Title: Proteome of human HCT15 and HCT116 colon cancer cells exposed to palmitic acid or BSA vehicle (1 to 114 of 456)

Two human colorectal cancer cell lines were grown in culture and treated for 24 h with 0.2 mM palmitic acid, a saturated fatty acid that can cause lipotoxic stress, or with fatty-acid-free bovine serum albumin as the vehicle. HCT15 is described as the more epithelial-like line and HCT116 as the more mesenchymal-like line. Whole-cell lysates were profiled by label-free data-independent mass spectrometry to compare fatty-acid effects across lines that differ in epithelial-mesenchymal state.

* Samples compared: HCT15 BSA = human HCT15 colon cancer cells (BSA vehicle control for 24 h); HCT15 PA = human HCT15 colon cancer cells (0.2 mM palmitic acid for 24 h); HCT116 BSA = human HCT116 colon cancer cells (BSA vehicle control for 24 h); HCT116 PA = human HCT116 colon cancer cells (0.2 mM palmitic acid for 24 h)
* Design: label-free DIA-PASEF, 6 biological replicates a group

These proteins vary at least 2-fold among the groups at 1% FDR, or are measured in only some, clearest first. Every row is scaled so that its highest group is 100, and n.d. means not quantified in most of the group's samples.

A-kinase anchor protein 12 (AKAP12) [Q02952]: HCT15 BSA = 3, HCT15 PA = 3, HCT116 BSA = 100, HCT116 PA = 98; Glycogen phosphorylase, liver form (PYGL) [P06737]: HCT15 BSA = 11, HCT15 PA = 12, HCT116 BSA = 100, HCT116 PA = 98; Monocarboxylate transporter 4 (SLC16A3) [O15427]: HCT15 BSA = 9, HCT15 PA = 10, HCT116 BSA = 100, HCT116 PA = 94; CD44 antigen (CD44) [P16070]: HCT15 BSA = 5, HCT15 PA = 5, HCT116 BSA = 100, HCT116 PA = 91; Annexin A1 (ANXA1) [P04083]: HCT15 BSA = 9, HCT15 PA = 10, HCT116 BSA = 96, HCT116 PA = 100; Oxygen-dependent coproporphyrinogen-III oxidase, mitochondrial (CPOX) [P36551]: HCT15 BSA = 17, HCT15 PA = 16, HCT116 BSA = 100, HCT116 PA = 94; Rho GTPase-activating protein 18 (ARHGAP18) [Q8N392]: HCT15 BSA = 12, HCT15 PA = 10, HCT116 BSA = 100, HCT116 PA = 96; Macrophage-capping protein (CAPG) [P40121]: HCT15 BSA = 13, HCT15 PA = 14, HCT116 BSA = 96, HCT116 PA = 100; STE20/SPS1-related proline-alanine-rich protein kinase (STK39) [Q9UEW8]: HCT15 BSA = 17, HCT15 PA = 20, HCT116 BSA = 100, HCT116 PA = 91; Lipopolysaccharide-responsive and beige-like anchor protein (LRBA) [P50851]: HCT15 BSA = 16, HCT15 PA = 17, HCT116 BSA = 100, HCT116 PA = 98; Ribosome quality control complex subunit TCF25 (TCF25) [Q9BQ70]: HCT15 BSA = 13, HCT15 PA = 12, HCT116 BSA = 100, HCT116 PA = 89; Caveolae-associated protein 1 (CAVIN1) [Q6NZI2]: HCT15 BSA = 18, HCT15 PA = 13, HCT116 BSA = 100, HCT116 PA = 97; Solute carrier family 12 member 2 (SLC12A2) [P55011]: HCT15 BSA = 100, HCT15 PA = 92, HCT116 BSA = 26, HCT116 PA = 27.
3-ketoacyl-CoA thiolase, mitochondrial (ACAA2) [P42765]: HCT15 BSA = 77, HCT15 PA = 100, HCT116 BSA = 12, HCT116 PA = 15; Protein ITPRID2 (ITPRID2) [P28290]: HCT15 BSA = 16, HCT15 PA = 15, HCT116 BSA = 100, HCT116 PA = 79; Hippocalcin-like protein 1 (HPCAL1) [P37235]: HCT15 BSA = 22, HCT15 PA = 21, HCT116 BSA = 95, HCT116 PA = 100; Echinoderm microtubule-associated protein-like 2 (EML2) [O95834]: HCT15 BSA = 19, HCT15 PA = 23, HCT116 BSA = 97, HCT116 PA = 100; Sulfide:quinone oxidoreductase, mitochondrial (SQOR) [Q9Y6N5]: HCT15 BSA = 22, HCT15 PA = 23, HCT116 BSA = 100, HCT116 PA = 90; Protein NDRG1 (NDRG1) [Q92597]: HCT15 BSA = 16, HCT15 PA = 22, HCT116 BSA = 100, HCT116 PA = 98; Ubiquitin carboxyl-terminal hydrolase 11 (USP11) [P51784]: HCT15 BSA = 23, HCT15 PA = 24, HCT116 BSA = 100, HCT116 PA = 98; Protein S100-A6 (S100A6) [P06703]: HCT15 BSA = 15, HCT15 PA = 17, HCT116 BSA = 88, HCT116 PA = 100; Regulator of microtubule dynamics protein 1 (RMDN1) [Q96DB5]: HCT15 BSA = 20, HCT15 PA = 23, HCT116 BSA = 97, HCT116 PA = 100; Protocadherin Fat 1 (FAT1) [Q14517]: HCT15 BSA = 100, HCT15 PA = 90, HCT116 BSA = 27, HCT116 PA = 29; Peptidyl-prolyl cis-trans isomerase FKBP10 (FKBP10) [Q96AY3]: HCT15 BSA = 26, HCT15 PA = 24, HCT116 BSA = 98, HCT116 PA = 100; [Pyruvate dehydrogenase [acetyl-transferring]]-phosphatase 1, mitochondrial (PDP1) [Q9P0J1]: HCT15 BSA = 20, HCT15 PA = 21, HCT116 BSA = 100, HCT116 PA = 99; Myoferlin (MYOF) [Q9NZM1]: HCT15 BSA = 31, HCT15 PA = 33, HCT116 BSA = 98, HCT116 PA = 100.
Double-strand break repair protein MRE11 (MRE11) [P49959]: HCT15 BSA = 98, HCT15 PA = 100, HCT116 BSA = 27, HCT116 PA = 26; Cadherin-3 (CDH3) [P22223]: HCT15 BSA = 29, HCT15 PA = 26, HCT116 BSA = 97, HCT116 PA = 100; CD166 antigen (ALCAM) [Q13740]: HCT15 BSA = 30, HCT15 PA = 27, HCT116 BSA = 98, HCT116 PA = 100; Long-chain-fatty-acid--CoA ligase 5 (ACSL5) [Q9ULC5]: HCT15 BSA = 14, HCT15 PA = 15, HCT116 BSA = 100, HCT116 PA = 91; Palladin (PALLD) [Q8WX93]: HCT15 BSA = 24, HCT15 PA = 21, HCT116 BSA = 95, HCT116 PA = 100; Sigma intracellular receptor 2 (TMEM97) [Q5BJF2]: HCT15 BSA = 95, HCT15 PA = 100, HCT116 BSA = 21, HCT116 PA = 22; Tight junction protein 2 (TJP2) [Q9UDY2]: HCT15 BSA = 100, HCT15 PA = 98, HCT116 BSA = 26, HCT116 PA = 27; Kynurenine--oxoglutarate transaminase 3 (KYAT3) [Q6YP21]: HCT15 BSA = 92, HCT15 PA = 100, HCT116 BSA = 27, HCT116 PA = 23; NADPH:adrenodoxin oxidoreductase, mitochondrial (FDXR) [P22570]: HCT15 BSA = 26, HCT15 PA = 27, HCT116 BSA = 100, HCT116 PA = 99; Parathymosin (PTMS) [P20962]: HCT15 BSA = 23, HCT15 PA = 23, HCT116 BSA = 100, HCT116 PA = 96; Epoxide hydrolase 1 (EPHX1) [P07099]: HCT15 BSA = 92, HCT15 PA = 100, HCT116 BSA = 23, HCT116 PA = 26; Succinate-semialdehyde dehydrogenase, mitochondrial (ALDH5A1) [P51649]: HCT15 BSA = 87, HCT15 PA = 100, HCT116 BSA = 25, HCT116 PA = 26; CD99 antigen (CD99) [P14209]: HCT15 BSA = 100, HCT15 PA = 96, HCT116 BSA = 22, HCT116 PA = 24.
SH3 domain-containing kinase-binding protein 1 (SH3KBP1) [Q96B97]: HCT15 BSA = 19, HCT15 PA = 21, HCT116 BSA = 95, HCT116 PA = 100; Serine--tRNA ligase, mitochondrial (SARS2) [Q9NP81]: HCT15 BSA = 19, HCT15 PA = 20, HCT116 BSA = 98, HCT116 PA = 100; Carnitine O-palmitoyltransferase 1, liver isoform (CPT1A) [P50416]: HCT15 BSA = 20, HCT15 PA = 29, HCT116 BSA = 79, HCT116 PA = 100; Inositol monophosphatase 1 (IMPA1) [P29218]: HCT15 BSA = 26, HCT15 PA = 28, HCT116 BSA = 98, HCT116 PA = 100; Histone H1.0 (H1-0) [P07305]: HCT15 BSA = 17, HCT15 PA = 18, HCT116 BSA = 100, HCT116 PA = 78; Profilin-2 (PFN2) [P35080]: HCT15 BSA = 24, HCT15 PA = 22, HCT116 BSA = 100, HCT116 PA = 83; DNA repair protein RAD50 (RAD50) [Q92878]: HCT15 BSA = 99, HCT15 PA = 100, HCT116 BSA = 33, HCT116 PA = 34; Protein phosphatase 3 catalytic subunit alpha (PPP3CA) [Q08209]: HCT15 BSA = 23, HCT15 PA = 24, HCT116 BSA = 100, HCT116 PA = 96; DnaJ homolog subfamily B member 4 (DNAJB4) [Q9UDY4]: HCT15 BSA = 26, HCT15 PA = 31, HCT116 BSA = 92, HCT116 PA = 100; Ubiquitin carboxyl-terminal hydrolase 47 (USP47) [Q96K76]: HCT15 BSA = 100, HCT15 PA = 97, HCT116 BSA = 32, HCT116 PA = 33; Methylcrotonoyl-CoA carboxylase beta chain, mitochondrial (MCCC2) [Q9HCC0]: HCT15 BSA = 100, HCT15 PA = 99, HCT116 BSA = 35, HCT116 PA = 33; Fascin (FSCN1) [Q16658]: HCT15 BSA = 28, HCT15 PA = 28, HCT116 BSA = 100, HCT116 PA = 89; Fatty acyl-CoA reductase 1 (FAR1) [Q8WVX9]: HCT15 BSA = 37, HCT15 PA = 100, HCT116 BSA = 30, HCT116 PA = 65.
Adenosylhomocysteinase (AHCY) [P23526]: HCT15 BSA = 36, HCT15 PA = 36, HCT116 BSA = 99, HCT116 PA = 100; Protein PAT1 homolog 1 (PATL1) [Q86TB9]: HCT15 BSA = 100, HCT15 PA = 97, HCT116 BSA = 28, HCT116 PA = 28; Lanosterol synthase (LSS) [P48449]: HCT15 BSA = 100, HCT15 PA = 100, HCT116 BSA = 34, HCT116 PA = 36; Retinaldehyde dehydrogenase 3 (ALDH1A3) [P47895]: HCT15 BSA = 16, HCT15 PA = 16, HCT116 BSA = 92, HCT116 PA = 100; PDZ and LIM domain protein 7 (PDLIM7) [Q9NR12]: HCT15 BSA = 36, HCT15 PA = 35, HCT116 BSA = 100, HCT116 PA = 93; ER membrane protein complex subunit 3 (EMC3) [Q9P0I2]: HCT15 BSA = 98, HCT15 PA = 100, HCT116 BSA = 30, HCT116 PA = 28; Glutathione peroxidase 1 (GPX1) [P07203]: HCT15 BSA = 34, HCT15 PA = 33, HCT116 BSA = 98, HCT116 PA = 100; Long-chain fatty acid transport protein 2 (SLC27A2) [O14975]: HCT15 BSA = 98, HCT15 PA = 100, HCT116 BSA = 31, HCT116 PA = 32; F-box only protein 2 (FBXO2) [Q9UK22]: HCT15 BSA = 27, HCT15 PA = 29, HCT116 BSA = 100, HCT116 PA = 92; Nucleoredoxin (NXN) [Q6DKJ4]: HCT15 BSA = 28, HCT15 PA = 27, HCT116 BSA = 100, HCT116 PA = 97; Dihydroorotate dehydrogenase (quinone), mitochondrial (DHODH) [Q02127]: HCT15 BSA = 32, HCT15 PA = 31, HCT116 BSA = 96, HCT116 PA = 100; Squalene synthase (FDFT1) [P37268]: HCT15 BSA = 100, HCT15 PA = 72, HCT116 BSA = 28, HCT116 PA = 30; L-xylulose reductase (DCXR) [Q7Z4W1]: HCT15 BSA = 31, HCT15 PA = 32, HCT116 BSA = 95, HCT116 PA = 100.
SH3 domain-binding protein 4 (SH3BP4) [Q9P0V3]: HCT15 BSA = 100, HCT15 PA = 89, HCT116 BSA = 28, HCT116 PA = 25; Histidine--tRNA ligase, mitochondrial (HARS2) [P49590]: HCT15 BSA = 29, HCT15 PA = 30, HCT116 BSA = 100, HCT116 PA = 98; Cadherin-1 (CDH1) [P12830]: HCT15 BSA = 100, HCT15 PA = 87, HCT116 BSA = 22, HCT116 PA = 23; Oxysterol-binding protein-related protein 3 (OSBPL3) [Q9H4L5]: HCT15 BSA = 30, HCT15 PA = 31, HCT116 BSA = 100, HCT116 PA = 92; Glycogen phosphorylase, brain form (PYGB) [P11216]: HCT15 BSA = 33, HCT15 PA = 38, HCT116 BSA = 100, HCT116 PA = 99; Bifunctional coenzyme A synthase (COASY) [Q13057]: HCT15 BSA = 100, HCT15 PA = 98, HCT116 BSA = 35, HCT116 PA = 34; Pyruvate carboxylase, mitochondrial (PC) [P11498]: HCT15 BSA = 98, HCT15 PA = 100, HCT116 BSA = 36, HCT116 PA = 34; Inverted formin-2 (INF2) [Q27J81]: HCT15 BSA = 100, HCT15 PA = 96, HCT116 BSA = 36, HCT116 PA = 34; Copper homeostasis protein cutC homolog (CUTC) [Q9NTM9]: HCT15 BSA = 34, HCT15 PA = 32, HCT116 BSA = 92, HCT116 PA = 100; Annexin A6 (ANXA6) [P08133]: HCT15 BSA = 36, HCT15 PA = 39, HCT116 BSA = 99, HCT116 PA = 100; Ergosterol biosynthetic protein 28 homolog (ERG28) [Q9UKR5]: HCT15 BSA = 100, HCT15 PA = 92, HCT116 BSA = 34, HCT116 PA = 38; Destrin (DSTN) [P60981]: HCT15 BSA = 37, HCT15 PA = 33, HCT116 BSA = 96, HCT116 PA = 100; Glutamate--cysteine ligase catalytic subunit (GCLC) [P48506]: HCT15 BSA = 31, HCT15 PA = 38, HCT116 BSA = 90, HCT116 PA = 100.
Cytoplasmic tRNA 2-thiolation protein 2 (CTU2) [Q2VPK5]: HCT15 BSA = 33, HCT15 PA = 36, HCT116 BSA = 94, HCT116 PA = 100; Basal cell adhesion molecule (BCAM) [P50895]: HCT15 BSA = 100, HCT15 PA = 87, HCT116 BSA = 23, HCT116 PA = 21; Protein mono-ADP-ribosyltransferase PARP14 (PARP14) [Q460N5]: HCT15 BSA = 100, HCT15 PA = 94, HCT116 BSA = 30, HCT116 PA = 29; Dihydropyrimidinase-related protein 2 (DPYSL2) [Q16555]: HCT15 BSA = 97, HCT15 PA = 100, HCT116 BSA = 28, HCT116 PA = 30; Major vault protein (MVP) [Q14764]: HCT15 BSA = 34, HCT15 PA = 37, HCT116 BSA = 100, HCT116 PA = 93; Eukaryotic initiation factor 4A-II (EIF4A2) [Q14240]: HCT15 BSA = 98, HCT15 PA = 100, HCT116 BSA = 34, HCT116 PA = 29; Protein disulfide-isomerase A6 (PDIA6) [Q15084]: HCT15 BSA = 91, HCT15 PA = 100, HCT116 BSA = 38, HCT116 PA = 39; Ribosomal protein eS27-like (RPS27L) [Q71UM5]: HCT15 BSA = 31, HCT15 PA = 35, HCT116 BSA = 100, HCT116 PA = 84; Laminin subunit beta-1 (LAMB1) [P07942]: HCT15 BSA = 100, HCT15 PA = 86, HCT116 BSA = 27, HCT116 PA = 28; Dynein axonemal assembly factor 5 (DNAAF5) [Q86Y56]: HCT15 BSA = 39, HCT15 PA = 38, HCT116 BSA = 100, HCT116 PA = 98; Glycerol-3-phosphate acyltransferase 3 (GPAT3) [Q53EU6]: HCT15 BSA = 28, HCT15 PA = 34, HCT116 BSA = 95, HCT116 PA = 100; Interferon-induced transmembrane protein 3 (IFITM3) [Q01628]: HCT15 BSA = 99, HCT15 PA = 100, HCT116 BSA = 28, HCT116 PA = 29; ER membrane protein complex subunit 4 (EMC4) [Q5J8M3]: HCT15 BSA = 100, HCT15 PA = 93, HCT116 BSA = 33, HCT116 PA = 35.
Neuroblast differentiation-associated protein AHNAK (AHNAK) [Q09666]: HCT15 BSA = 91, HCT15 PA = 100, HCT116 BSA = 36, HCT116 PA = 39; Plakophilin-2 (PKP2) [Q99959]: HCT15 BSA = 100, HCT15 PA = 87, HCT116 BSA = 33, HCT116 PA = 28; Drebrin (DBN1) [Q16643]: HCT15 BSA = 17, HCT15 PA = 17, HCT116 BSA = 100, HCT116 PA = 63; Ephrin type-A receptor 2 (EPHA2) [P29317]: HCT15 BSA = 40, HCT15 PA = 45, HCT116 BSA = 92, HCT116 PA = 100; TBC1 domain family member 4 (TBC1D4) [O60343]: HCT15 BSA = 100, HCT15 PA = 99, HCT116 BSA = 33, HCT116 PA = 33; Transmembrane protein 128 (TMEM128) [Q5BJH2]: HCT15 BSA = 100, HCT15 PA = 82, HCT116 BSA = 22, HCT116 PA = 20; Translocation protein SEC63 homolog (SEC63) [Q9UGP8]: HCT15 BSA = 100, HCT15 PA = 95, HCT116 BSA = 36, HCT116 PA = 39; Ezrin (EZR) [P15311]: HCT15 BSA = 37, HCT15 PA = 39, HCT116 BSA = 96, HCT116 PA = 100; Palmitoyl-protein thioesterase ABHD10, mitochondrial (ABHD10) [Q9NUJ1]: HCT15 BSA = 31, HCT15 PA = 33, HCT116 BSA = 93, HCT116 PA = 100; Prelamin-A/C (LMNA) [P02545]: HCT15 BSA = 40, HCT15 PA = 38, HCT116 BSA = 100, HCT116 PA = 96; N-acetylgalactosaminyltransferase 7 (GALNT7) [Q86SF2]: HCT15 BSA = 100, HCT15 PA = 92, HCT116 BSA = 42, HCT116 PA = 38; Heat shock 70 kDa protein 12A (HSPA12A) [O43301]: HCT15 BSA = 35, HCT15 PA = 36, HCT116 BSA = 99, HCT116 PA = 100; Nardilysin (NRDC) [O43847]: HCT15 BSA = 40, HCT15 PA = 39, HCT116 BSA = 93, HCT116 PA = 100.
Dimethyladenosine transferase 1, mitochondrial (TFB1M) [Q8WVM0]: HCT15 BSA = 33, HCT15 PA = 32, HCT116 BSA = 100, HCT116 PA = 96; 5'-nucleotidase domain-containing protein 3 (NT5DC3) [Q86UY8]: HCT15 BSA = 33, HCT15 PA = 40, HCT116 BSA = 98, HCT116 PA = 100; Cytoplasmic tRNA 2-thiolation protein 1 (CTU1) [Q7Z7A3]: HCT15 BSA = 33, HCT15 PA = 33, HCT116 BSA = 100, HCT116 PA = 96; S-formylglutathione hydrolase (ESD) [P10768]: HCT15 BSA = 37, HCT15 PA = 42, HCT116 BSA = 95, HCT116 PA = 100; Amyloid beta precursor like protein 2 (APLP2) [Q06481]: HCT15 BSA = 100, HCT15 PA = 97, HCT116 BSA = 30, HCT116 PA = 39; Protein S100-A13 (S100A13) [Q99584]: HCT15 BSA = 32, HCT15 PA = 37, HCT116 BSA = 96, HCT116 PA = 100; 28S rRNA (cytosine-C(5))-methyltransferase (NSUN5) [Q96P11]: HCT15 BSA = 36, HCT15 PA = 38, HCT116 BSA = 100, HCT116 PA = 97; Syntaxin-binding protein 3 (STXBP3) [O00186]: HCT15 BSA = 93, HCT15 PA = 100, HCT116 BSA = 38, HCT116 PA = 38; Protein disulfide-isomerase TMX3 (TMX3) [Q96JJ7]: HCT15 BSA = 92, HCT15 PA = 100, HCT116 BSA = 34, HCT116 PA = 35; Sorbitol dehydrogenase (SORD) [Q00796]: HCT15 BSA = 35, HCT15 PA = 37, HCT116 BSA = 94, HCT116 PA = 100.

The strongest differences follow the cell line rather than the fatty acid. HCT116 is higher in CD44, AKAP12, annexin A1, CAVIN1, S100A6 and ACSL5, while HCT15 is higher in SLC12A2, FAT1, ACAA2 and MRE11; low MRE11 fits the known MRE11 defect in mismatch-repair-deficient HCT116. The two lines also differ in many genetic features besides epithelial-mesenchymal state, so line differences cannot all be attributed to it.